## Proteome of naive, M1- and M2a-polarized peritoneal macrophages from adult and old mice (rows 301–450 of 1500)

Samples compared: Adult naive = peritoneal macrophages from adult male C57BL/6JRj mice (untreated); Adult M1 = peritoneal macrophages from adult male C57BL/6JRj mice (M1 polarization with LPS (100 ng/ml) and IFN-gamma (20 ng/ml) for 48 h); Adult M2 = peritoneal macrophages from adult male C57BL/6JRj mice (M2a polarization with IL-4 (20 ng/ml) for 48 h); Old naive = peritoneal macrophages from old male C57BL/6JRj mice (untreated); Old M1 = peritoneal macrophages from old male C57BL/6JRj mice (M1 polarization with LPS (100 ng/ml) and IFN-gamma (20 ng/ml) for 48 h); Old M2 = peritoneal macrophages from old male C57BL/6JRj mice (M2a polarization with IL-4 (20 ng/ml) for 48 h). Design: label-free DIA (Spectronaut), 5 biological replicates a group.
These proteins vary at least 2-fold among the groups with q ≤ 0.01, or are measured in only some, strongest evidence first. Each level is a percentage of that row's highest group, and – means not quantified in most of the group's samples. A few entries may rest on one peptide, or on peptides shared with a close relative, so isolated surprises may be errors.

Slc2a1, Solute carrier family 2, facilitated glucose transporter member 1; Adult naive = 56, Adult M1 = 100, Adult M2 = 21, Old naive = 35, Old M1 = 90, Old M2 = 20
Gatm, Glycine amidinotransferase, mitochondrial; Adult naive = 11, Adult M1 = 100, Adult M2 = 62, Old naive = 15, Old M1 = 18, Old M2 = 60
Hsdl2, Hydroxysteroid dehydrogenase-like protein 2; Adult naive = 100, Adult M1 = 28, Adult M2 = 61, Old naive = 90, Old M1 = 47, Old M2 = 65
Eif4ebp1, Eukaryotic translation initiation factor 4E-binding protein 1; Adult naive = 22, Adult M1 = 100, Adult M2 = 37, Old naive = 32, Old M1 = 94, Old M2 = 34
mt-Nd2, NADH-ubiquinone oxidoreductase chain 2; Adult naive = 100, Adult M1 = –, Adult M2 = –, Old naive = 35, Old M1 = –, Old M2 = 17
Dtnbp1, Dysbindin; Adult naive = 11, Adult M1 = 100, Adult M2 = 64, Old naive = 54, Old M1 = 76, Old M2 = 54
Triap1, TP53-regulated inhibitor of apoptosis 1; Adult naive = 56, Adult M1 = 23, Adult M2 = 70, Old naive = 100, Old M1 = 45, Old M2 = 74
Lima1, LIM domain and actin-binding protein 1; Adult naive = 6, Adult M1 = 100, Adult M2 = 57, Old naive = 15, Old M1 = 67, Old M2 = 14
Trex1, Three-prime repair exonuclease 1; Adult naive = 41, Adult M1 = 100, Adult M2 = 55, Old naive = 30, Old M1 = 97, Old M2 = 37
Fam107b, Protein FAM107B; Adult naive = 49, Adult M1 = 55, Adult M2 = 12, Old naive = 100, Old M1 = 21, Old M2 = 21
Slc7a1, High affinity cationic amino acid transporter 1; Adult naive = 21, Adult M1 = 77, Adult M2 = 61, Old naive = 24, Old M1 = 100, Old M2 = 47
Srxn1, Sulfiredoxin-1; Adult naive = 29, Adult M1 = 100, Adult M2 = 36, Old naive = –, Old M1 = 72, Old M2 = 41
Mrc1, Macrophage mannose receptor 1; Adult naive = 30, Adult M1 = 28, Adult M2 = 83, Old naive = 44, Old M1 = 33, Old M2 = 100
Rpl13, Large ribosomal subunit protein eL13; Adult naive = 73, Adult M1 = 19, Adult M2 = 26, Old naive = 100, Old M1 = 30, Old M2 = 32
Rab21, Ras-related protein Rab-21; Adult naive = 41, Adult M1 = 100, Adult M2 = 59, Old naive = 57, Old M1 = 65, Old M2 = 57
Slpi, Antileukoproteinase; Adult naive = 43, Adult M1 = 100, Adult M2 = 22, Old naive = 19, Old M1 = 50, Old M2 = 14
Impact, Protein IMPACT; Adult naive = 16, Adult M1 = 100, Adult M2 = 91, Old naive = 29, Old M1 = 97, Old M2 = 68
Rps9, Small ribosomal subunit protein uS4; Adult naive = 100, Adult M1 = 39, Adult M2 = 44, Old naive = 49, Old M1 = 33, Old M2 = 68
Rpa3, Replication protein A 14 kDa subunit; Adult naive = 61, Adult M1 = 27, Adult M2 = 44, Old naive = 100, Old M1 = 48, Old M2 = 52
Dpagt1, UDP-N-acetylglucosamine--dolichyl-phosphate N-acetylglucosaminephosphotransferase; Adult naive = 100, Adult M1 = 24, Adult M2 = 45, Old naive = 53, Old M1 = 41, Old M2 = 73
Mrtfb, Myocardin-related transcription factor B; Adult naive = 44, Adult M1 = –, Adult M2 = 62, Old naive = 44, Old M1 = 10, Old M2 = 100
Dtx3l, E3 ubiquitin-protein ligase DTX3L; Adult naive = 41, Adult M1 = 79, Adult M2 = 42, Old naive = 41, Old M1 = 100, Old M2 = 41
Selplg, P-selectin glycoprotein ligand 1; Adult naive = 100, Adult M1 = 40, Adult M2 = 16, Old naive = 69, Old M1 = 38, Old M2 = 31
Gpd1l, Glycerol-3-phosphate dehydrogenase 1-like protein; Adult naive = 53, Adult M1 = 44, Adult M2 = 37, Old naive = 100, Old M1 = 40, Old M2 = 32
Arhgap18, Rho GTPase-activating protein 18; Adult naive = 100, Adult M1 = –, Adult M2 = 22, Old naive = 46, Old M1 = 20, Old M2 = 27
Gpx7, Glutathione peroxidase 7; Adult naive = 17, Adult M1 = 35, Adult M2 = 100, Old naive = 35, Old M1 = 59, Old M2 = 51
Hcls1, Hematopoietic lineage cell-specific protein; Adult naive = 86, Adult M1 = 87, Adult M2 = 44, Old naive = 62, Old M1 = 100, Old M2 = 44
Ube2i, SUMO-conjugating enzyme UBC9; Adult naive = 93, Adult M1 = 37, Adult M2 = 51, Old naive = 100, Old M1 = 43, Old M2 = 55
Frmd4a/Frmd4b, FERM domain-containing protein 4A; Adult naive = 25, Adult M1 = –, Adult M2 = 73, Old naive = –, Old M1 = –, Old M2 = 100
Irak4, Interleukin-1 receptor-associated kinase 4; Adult naive = 94, Adult M1 = 35, Adult M2 = 100, Old naive = 81, Old M1 = 49, Old M2 = 85
Cd163, Scavenger receptor cysteine-rich type 1 protein M130; Adult naive = 8, Adult M1 = 100, Adult M2 = 15, Old naive = 29, Old M1 = 16, Old M2 = 29
Csk, Tyrosine-protein kinase CSK; Adult naive = 66, Adult M1 = 35, Adult M2 = 57, Old naive = 100, Old M1 = 43, Old M2 = 53
Arhgap25, Rho GTPase-activating protein 25; Adult naive = 68, Adult M1 = 34, Adult M2 = 75, Old naive = 71, Old M1 = 45, Old M2 = 100
Trmt5, tRNA (guanine(37)-N(1))-methyltransferase; Adult naive = 83, Adult M1 = 41, Adult M2 = 73, Old naive = 100, Old M1 = 63, Old M2 = 76
Ascc2, Activating signal cointegrator 1 complex subunit 2; Adult naive = 85, Adult M1 = 24, Adult M2 = 77, Old naive = 43, Old M1 = 57, Old M2 = 100
Ttc38, Tetratricopeptide repeat protein 38; Adult naive = 62, Adult M1 = 45, Adult M2 = 33, Old naive = 100, Old M1 = 33, Old M2 = 37
Emp3, Epithelial membrane protein 3; Adult naive = 100, Adult M1 = 18, Adult M2 = 19, Old naive = 47, Old M1 = 14, Old M2 = 42
Q8C708, Transmembrane protein C16orf54 homolog; Adult naive = 85, Adult M1 = 27, Adult M2 = 22, Old naive = 100, Old M1 = 23, Old M2 = 40
Ugdh, UDP-glucose 6-dehydrogenase; Adult naive = 47, Adult M1 = 83, Adult M2 = 74, Old naive = 38, Old M1 = 100, Old M2 = 69
Etfdh, Electron transfer flavoprotein-ubiquinone oxidoreductase, mitochondrial; Adult naive = 73, Adult M1 = 27, Adult M2 = 81, Old naive = 100, Old M1 = 33, Old M2 = 77
Parp1, Poly [ADP-ribose] polymerase 1; Adult naive = 60, Adult M1 = 31, Adult M2 = 36, Old naive = 100, Old M1 = 31, Old M2 = 26
Plcd1, 1-phosphatidylinositol 4,5-bisphosphate phosphodiesterase delta-1; Adult naive = 21, Adult M1 = 100, Adult M2 = 31, Old naive = 9, Old M1 = 34, Old M2 = 33
Cemip2, Cell surface hyaluronidase; Adult naive = 70, Adult M1 = 86, Adult M2 = 26, Old naive = 45, Old M1 = 100, Old M2 = 24
Slc33a1, Acetyl-coenzyme A transporter 1; Adult naive = 30, Adult M1 = 18, Adult M2 = 97, Old naive = 25, Old M1 = 64, Old M2 = 100
Cd68, Macrosialin; Adult naive = 44, Adult M1 = 38, Adult M2 = 100, Old naive = 41, Old M1 = 33, Old M2 = 72
Ciao2a, Cytosolic iron-sulfur assembly component 2A; Adult naive = 41, Adult M1 = 45, Adult M2 = 91, Old naive = 48, Old M1 = 58, Old M2 = 100
Stat2, Signal transducer and activator of transcription 2; Adult naive = 35, Adult M1 = 81, Adult M2 = 44, Old naive = 37, Old M1 = 100, Old M2 = 42
Pcid2, PCI domain-containing protein 2; Adult naive = 100, Adult M1 = –, Adult M2 = 10, Old naive = 80, Old M1 = 58, Old M2 = 76
Exoc6, Exocyst complex component 6; Adult naive = 100, Adult M1 = 29, Adult M2 = 70, Old naive = 87, Old M1 = 62, Old M2 = 68
Lmnb1, Lamin-B1; Adult naive = 100, Adult M1 = 56, Adult M2 = 34, Old naive = 85, Old M1 = 41, Old M2 = 33
Ndufa9, NADH dehydrogenase [ubiquinone] 1 alpha subcomplex subunit 9, mitochondrial; Adult naive = 97, Adult M1 = 44, Adult M2 = 77, Old naive = 100, Old M1 = 39, Old M2 = 79
Wfs1, Wolframin; Adult naive = 32, Adult M1 = 53, Adult M2 = 93, Old naive = 35, Old M1 = 36, Old M2 = 100
Ralb, Ras-related protein Ral-B; Adult naive = 75, Adult M1 = 100, Adult M2 = 61, Old naive = 39, Old M1 = 75, Old M2 = 56
Ccl24, C-C motif chemokine 24; Adult naive = 100, Adult M1 = 35, Adult M2 = 43, Old naive = 12, Old M1 = 23, Old M2 = 82
Ldha, L-lactate dehydrogenase A chain; Adult naive = 26, Adult M1 = 100, Adult M2 = 60, Old naive = 45, Old M1 = 93, Old M2 = 48
Pgk1, Phosphoglycerate kinase 1; Adult naive = 47, Adult M1 = 91, Adult M2 = 37, Old naive = 38, Old M1 = 100, Old M2 = 34
St3gal1, CMP-N-acetylneuraminate-beta-galactosamide-alpha-2,3-sialyltransferase 1; Adult naive = 57, Adult M1 = –, Adult M2 = 100, Old naive = 68, Old M1 = 29, Old M2 = 91
Steap3, Metalloreductase STEAP3; Adult naive = 28, Adult M1 = 38, Adult M2 = 100, Old naive = 46, Old M1 = 43, Old M2 = 97
Csf1r, Macrophage colony-stimulating factor 1 receptor; Adult naive = 100, Adult M1 = 17, Adult M2 = 53, Old naive = 40, Old M1 = 39, Old M2 = 80
Rheb, GTP-binding protein Rheb; Adult naive = 46, Adult M1 = 94, Adult M2 = 100, Old naive = 48, Old M1 = 89, Old M2 = 89
Icam2, Intercellular adhesion molecule 2; Adult naive = 83, Adult M1 = 35, Adult M2 = 40, Old naive = 100, Old M1 = 42, Old M2 = 46
P4ha1, Prolyl 4-hydroxylase subunit alpha-1; Adult naive = 27, Adult M1 = 100, Adult M2 = 37, Old naive = 25, Old M1 = 77, Old M2 = 30
Nek7, Serine/threonine-protein kinase Nek7; Adult naive = 68, Adult M1 = 30, Adult M2 = 64, Old naive = 100, Old M1 = 55, Old M2 = 71
Hnrnph1, Heterogeneous nuclear ribonucleoprotein H; Adult naive = 93, Adult M1 = 34, Adult M2 = 61, Old naive = 100, Old M1 = 31, Old M2 = 53
Grap, GRB2-related adapter protein; Adult naive = 87, Adult M1 = 36, Adult M2 = 39, Old naive = 100, Old M1 = –, Old M2 = 13
Tgm2, Protein-glutamine gamma-glutamyltransferase 2; Adult naive = 33, Adult M1 = 98, Adult M2 = 100, Old naive = 26, Old M1 = 67, Old M2 = 78
Psen2, Presenilin-2; Adult naive = 86, Adult M1 = 31, Adult M2 = 52, Old naive = 100, Old M1 = 92, Old M2 = 86
Tlr8, Toll-like receptor 8; Adult naive = 57, Adult M1 = 38, Adult M2 = 100, Old naive = 30, Old M1 = 50, Old M2 = 92
Nagpa, N-acetylglucosamine-1-phosphodiester alpha-N-acetylglucosaminidase; Adult naive = 50, Adult M1 = 27, Adult M2 = 100, Old naive = 51, Old M1 = 63, Old M2 = 89
Manba, Beta-mannosidase; Adult naive = 53, Adult M1 = 40, Adult M2 = 100, Old naive = 57, Old M1 = 52, Old M2 = 97
Ccdc25, Coiled-coil domain-containing protein 25; Adult naive = 25, Adult M1 = 100, Adult M2 = 40, Old naive = 28, Old M1 = 54, Old M2 = 36
Tnfaip8l2, Tumor necrosis factor alpha-induced protein 8-like protein 2; Adult naive = 90, Adult M1 = 33, Adult M2 = 26, Old naive = 100, Old M1 = 30, Old M2 = 32
Glrx5, Glutaredoxin-related protein 5, mitochondrial; Adult naive = 94, Adult M1 = 29, Adult M2 = 48, Old naive = 100, Old M1 = 36, Old M2 = 55
Mtco1, Cytochrome c oxidase subunit 1; Adult naive = 100, Adult M1 = –, Adult M2 = 20, Old naive = 59, Old M1 = –, Old M2 = 26
Lsm4, U6 snRNA-associated Sm-like protein LSm4; Adult naive = 98, Adult M1 = 31, Adult M2 = 55, Old naive = 100, Old M1 = 49, Old M2 = 64
Rps6ka1, Ribosomal protein S6 kinase alpha-1; Adult naive = 39, Adult M1 = 100, Adult M2 = 30, Old naive = 31, Old M1 = 27, Old M2 = 31
Bltp3b, Bridge-like lipid transfer protein family member 3B; Adult naive = 44, Adult M1 = 25, Adult M2 = 77, Old naive = 71, Old M1 = 71, Old M2 = 100
Slc28a2, Sodium/nucleoside cotransporter 2; Adult naive = 40, Adult M1 = 80, Adult M2 = 37, Old naive = 92, Old M1 = 100, Old M2 = 56
Pafah1b3, Platelet-activating factor acetylhydrolase IB subunit alpha1; Adult naive = 50, Adult M1 = 60, Adult M2 = 27, Old naive = 100, Old M1 = 52, Old M2 = 29
Eea1, Early endosome antigen 1; Adult naive = 41, Adult M1 = 82, Adult M2 = 62, Old naive = 46, Old M1 = 100, Old M2 = 66
Igf2r, Cation-independent mannose-6-phosphate receptor; Adult naive = 39, Adult M1 = 57, Adult M2 = 95, Old naive = 39, Old M1 = 67, Old M2 = 100
Arpc5l, Actin-related protein 2/3 complex subunit 5-like protein; Adult naive = 60, Adult M1 = 33, Adult M2 = 37, Old naive = 100, Old M1 = 39, Old M2 = 35
Hmbs, Porphobilinogen deaminase; Adult naive = 71, Adult M1 = 38, Adult M2 = 100, Old naive = 60, Old M1 = 50, Old M2 = 100
Mfsd5, Molybdate-anion transporter; Adult naive = 100, Adult M1 = 27, Adult M2 = 17, Old naive = 99, Old M1 = 35, Old M2 = 45
Pex14, Peroxisomal membrane protein PEX14; Adult naive = 24, Adult M1 = 100, Adult M2 = 55, Old naive = 31, Old M1 = 63, Old M2 = 39
Prss42, Serine protease 42; Adult naive = –, Adult M1 = 41, Adult M2 = 13, Old naive = 92, Old M1 = 100, Old M2 = 39
Mrpl44, Large ribosomal subunit protein mL44; Adult naive = 28, Adult M1 = –, Adult M2 = 86, Old naive = 82, Old M1 = –, Old M2 = 100
Tuba4a, Tubulin alpha-4A chain; Adult naive = 50, Adult M1 = 75, Adult M2 = 20, Old naive = 100, Old M1 = 44, Old M2 = 30
Hsd11b1, 11-beta-hydroxysteroid dehydrogenase 1; Adult naive = 100, Adult M1 = 34, Adult M2 = 42, Old naive = 57, Old M1 = 37, Old M2 = 21
Hp1bp3, Heterochromatin protein 1-binding protein 3; Adult naive = 100, Adult M1 = 52, Adult M2 = 45, Old naive = 72, Old M1 = 51, Old M2 = 39
Pfn3, Profilin-3; Adult naive = 100, Adult M1 = 37, Adult M2 = 44, Old naive = 52, Old M1 = 48, Old M2 = 47
Crip1, Cysteine-rich protein 1; Adult naive = 100, Adult M1 = 31, Adult M2 = 17, Old naive = 35, Old M1 = 21, Old M2 = 23
Fgd2, FYVE, RhoGEF and PH domain-containing protein 2; Adult naive = 43, Adult M1 = 15, Adult M2 = 18, Old naive = 100, Old M1 = 22, Old M2 = 27
Far1, Fatty acyl-CoA reductase 1; Adult naive = 28, Adult M1 = 35, Adult M2 = 100, Old naive = 49, Old M1 = 44, Old M2 = 72
Mcm5, DNA replication licensing factor MCM5; Adult naive = 84, Adult M1 = 27, Adult M2 = 74, Old naive = 100, Old M1 = 38, Old M2 = 73
Dnajc11, DnaJ homolog subfamily C member 11; Adult naive = 33, Adult M1 = 100, Adult M2 = 32, Old naive = 33, Old M1 = 22, Old M2 = 25
Lyz1, Lysozyme C-1; Adult naive = 100, Adult M1 = 22, Adult M2 = 33, Old naive = 30, Old M1 = 21, Old M2 = 44
Tnfaip2, Tumor necrosis factor alpha-induced protein 2; Adult naive = 57, Adult M1 = 82, Adult M2 = 33, Old naive = 23, Old M1 = 100, Old M2 = 23
Rbm10, RNA-binding protein 10; Adult naive = 24, Adult M1 = 65, Adult M2 = 26, Old naive = 100, Old M1 = 53, Old M2 = 44
Nptn, Neuroplastin; Adult naive = 38, Adult M1 = 100, Adult M2 = 19, Old naive = 18, Old M1 = 60, Old M2 = 22
Sqor, Sulfide:quinone oxidoreductase, mitochondrial; Adult naive = 100, Adult M1 = 49, Adult M2 = 74, Old naive = 60, Old M1 = 34, Old M2 = 83
Pml, Protein PML; Adult naive = 42, Adult M1 = 27, Adult M2 = 42, Old naive = 100, Old M1 = 31, Old M2 = 24
Rin3, Ras and Rab interactor 3; Adult naive = 85, Adult M1 = 21, Adult M2 = 54, Old naive = 100, Old M1 = 34, Old M2 = 72
Tpm1, Tropomyosin alpha-1 chain; Adult naive = 18, Adult M1 = 100, Adult M2 = 62, Old naive = 43, Old M1 = 100, Old M2 = 60
Fam20b, Glycosaminoglycan xylosylkinase; Adult naive = 55, Adult M1 = 39, Adult M2 = 98, Old naive = 51, Old M1 = 55, Old M2 = 100
Nrp1, Neuropilin-1; Adult naive = 59, Adult M1 = –, Adult M2 = 79, Old naive = 57, Old M1 = 34, Old M2 = 100
Vma22, Vacuolar ATPase assembly protein VMA22; Adult naive = 80, Adult M1 = 33, Adult M2 = 99, Old naive = 100, Old M1 = 61, Old M2 = 95
Ppp4r3b, Serine/threonine-protein phosphatase 4 regulatory subunit 3B; Adult naive = 45, Adult M1 = 23, Adult M2 = 91, Old naive = 43, Old M1 = 100, Old M2 = 78
Anp32e, Acidic leucine-rich nuclear phosphoprotein 32 family member E; Adult naive = 100, Adult M1 = 37, Adult M2 = 50, Old naive = 88, Old M1 = 50, Old M2 = 63
Anxa4, Annexin A4; Adult naive = 43, Adult M1 = 44, Adult M2 = 81, Old naive = 40, Old M1 = 54, Old M2 = 100
Agfg1, Arf-GAP domain and FG repeat-containing protein 1; Adult naive = 43, Adult M1 = 89, Adult M2 = 63, Old naive = 55, Old M1 = 100, Old M2 = 50
Procr, Endothelial protein C receptor; Adult naive = 11, Adult M1 = 100, Adult M2 = 13, Old naive = –, Old M1 = 20, Old M2 = 9
Cd37, Leukocyte antigen CD37; Adult naive = 46, Adult M1 = 38, Adult M2 = 39, Old naive = 100, Old M1 = 46, Old M2 = 28
Septin8, Septin-8; Adult naive = 31, Adult M1 = 88, Adult M2 = 66, Old naive = 38, Old M1 = 100, Old M2 = 46
Alox5ap, Arachidonate 5-lipoxygenase-activating protein; Adult naive = 93, Adult M1 = 100, Adult M2 = 29, Old naive = 15, Old M1 = 84, Old M2 = 58
Timm10b, Mitochondrial import inner membrane translocase subunit Tim10 B; Adult naive = 42, Adult M1 = 84, Adult M2 = 100, Old naive = 23, Old M1 = 59, Old M2 = 70
Adam17, Disintegrin and metalloproteinase domain-containing protein 17; Adult naive = 59, Adult M1 = 100, Adult M2 = 78, Old naive = 29, Old M1 = 90, Old M2 = 58
Nufip2, FMR1-interacting protein NUFIP2; Adult naive = 51, Adult M1 = 35, Adult M2 = 83, Old naive = 31, Old M1 = 100, Old M2 = 95
Vars1, Valine--tRNA ligase; Adult naive = 60, Adult M1 = 46, Adult M2 = 48, Old naive = 100, Old M1 = 40, Old M2 = 45
Rpl22l1, Ribosomal protein eL22-like 1; Adult naive = 34, Adult M1 = 62, Adult M2 = 100, Old naive = 35, Old M1 = 42, Old M2 = 76
Nup58, Nucleoporin p58/p45; Adult naive = 20, Adult M1 = 100, Adult M2 = 25, Old naive = 16, Old M1 = 24, Old M2 = 95
Chchd2, Coiled-coil-helix-coiled-coil-helix domain-containing protein 2; Adult naive = 65, Adult M1 = 36, Adult M2 = 35, Old naive = 100, Old M1 = 31, Old M2 = 33
Ccdc88a, Girdin; Adult naive = 30, Adult M1 = –, Adult M2 = 100, Old naive = 53, Old M1 = 78, Old M2 = 93
Tut4, Terminal uridylyltransferase 4; Adult naive = 16, Adult M1 = 80, Adult M2 = 48, Old naive = 19, Old M1 = 100, Old M2 = 10
Saa3, Serum amyloid A-3 protein; Adult naive = 79, Adult M1 = 66, Adult M2 = 16, Old naive = 22, Old M1 = 100, Old M2 = 42
Lsm12, Protein LSM12; Adult naive = 50, Adult M1 = 82, Adult M2 = 95, Old naive = 51, Old M1 = 100, Old M2 = 84
Lamtor3, Ragulator complex protein LAMTOR3; Adult naive = 30, Adult M1 = 100, Adult M2 = 92, Old naive = 30, Old M1 = 81, Old M2 = 68
Foxk1, Forkhead box protein K1; Adult naive = 100, Adult M1 = –, Adult M2 = 34, Old naive = 83, Old M1 = 35, Old M2 = 46
Lcp1, Plastin-2; Adult naive = 69, Adult M1 = 60, Adult M2 = 39, Old naive = 100, Old M1 = 59, Old M2 = 54
Copz1, Coatomer subunit zeta-1; Adult naive = 30, Adult M1 = 100, Adult M2 = 47, Old naive = 39, Old M1 = 83, Old M2 = 11
Ube2v1, Ubiquitin-conjugating enzyme E2 variant 1; Adult naive = 100, Adult M1 = 21, Adult M2 = 23, Old naive = 53, Old M1 = 32, Old M2 = 31
Cmtm6, CKLF-like MARVEL transmembrane domain-containing protein 6; Adult naive = 80, Adult M1 = 31, Adult M2 = 82, Old naive = 75, Old M1 = 48, Old M2 = 100
Adk, Adenosine kinase; Adult naive = 100, Adult M1 = 40, Adult M2 = 38, Old naive = 68, Old M1 = 49, Old M2 = 45
Frmd8, FERM domain-containing protein 8; Adult naive = 39, Adult M1 = 77, Adult M2 = 100, Old naive = 47, Old M1 = 85, Old M2 = 96
Txnrd1, Thioredoxin reductase 1, cytoplasmic; Adult naive = 61, Adult M1 = 100, Adult M2 = 48, Old naive = 36, Old M1 = 96, Old M2 = 55
Sash1, SAM and SH3 domain-containing protein 1; Adult naive = 56, Adult M1 = 72, Adult M2 = 34, Old naive = 29, Old M1 = 100, Old M2 = 26
Phgdh, D-3-phosphoglycerate dehydrogenase; Adult naive = 46, Adult M1 = 26, Adult M2 = 34, Old naive = 100, Old M1 = 26, Old M2 = 30
Rit1, GTP-binding protein Rit1; Adult naive = 100, Adult M1 = 30, Adult M2 = 73, Old naive = 30, Old M1 = 71, Old M2 = 80
Pgm1, Phosphoglucomutase-1; Adult naive = 42, Adult M1 = 95, Adult M2 = 46, Old naive = 51, Old M1 = 100, Old M2 = 49
Ddx20, Probable ATP-dependent RNA helicase DDX20; Adult naive = 68, Adult M1 = –, Adult M2 = 80, Old naive = 100, Old M1 = 30, Old M2 = 76
Ca13, Carbonic anhydrase 13; Adult naive = 31, Adult M1 = 86, Adult M2 = 23, Old naive = 49, Old M1 = 100, Old M2 = 38
Hk2, Hexokinase-2; Adult naive = 41, Adult M1 = 100, Adult M2 = 84, Old naive = 45, Old M1 = 98, Old M2 = 88
Adgre1, Adhesion G protein-coupled receptor E1; Adult naive = 100, Adult M1 = 63, Adult M2 = 40, Old naive = 37, Old M1 = 45, Old M2 = 32
Tln2, Talin-2; Adult naive = 23, Adult M1 = 100, Adult M2 = 35, Old naive = 25, Old M1 = 39, Old M2 = 28
Tmpo, Lamina-associated polypeptide 2, isoforms beta/delta/epsilon/gamma; Adult naive = 74, Adult M1 = 56, Adult M2 = 32, Old naive = 100, Old M1 = 40, Old M2 = 34
Ikzf1, DNA-binding protein Ikaros; Adult naive = 58, Adult M1 = –, Adult M2 = 27, Old naive = 100, Old M1 = –, Old M2 = 28
Xrcc6, X-ray repair cross-complementing protein 6; Adult naive = 46, Adult M1 = –, Adult M2 = 13, Old naive = 100, Old M1 = –, Old M2 = 99
Nucks1, Nuclear ubiquitous casein and cyclin-dependent kinase substrate 1; Adult naive = 19, Adult M1 = 100, Adult M2 = 19, Old naive = 11, Old M1 = 79, Old M2 = 16
Gla, Alpha-galactosidase A; Adult naive = 49, Adult M1 = 74, Adult M2 = 96, Old naive = 34, Old M1 = 100, Old M2 = 92
Ints5, Integrator complex subunit 5; Adult naive = 100, Adult M1 = 22, Adult M2 = 76, Old naive = 78, Old M1 = 45, Old M2 = 56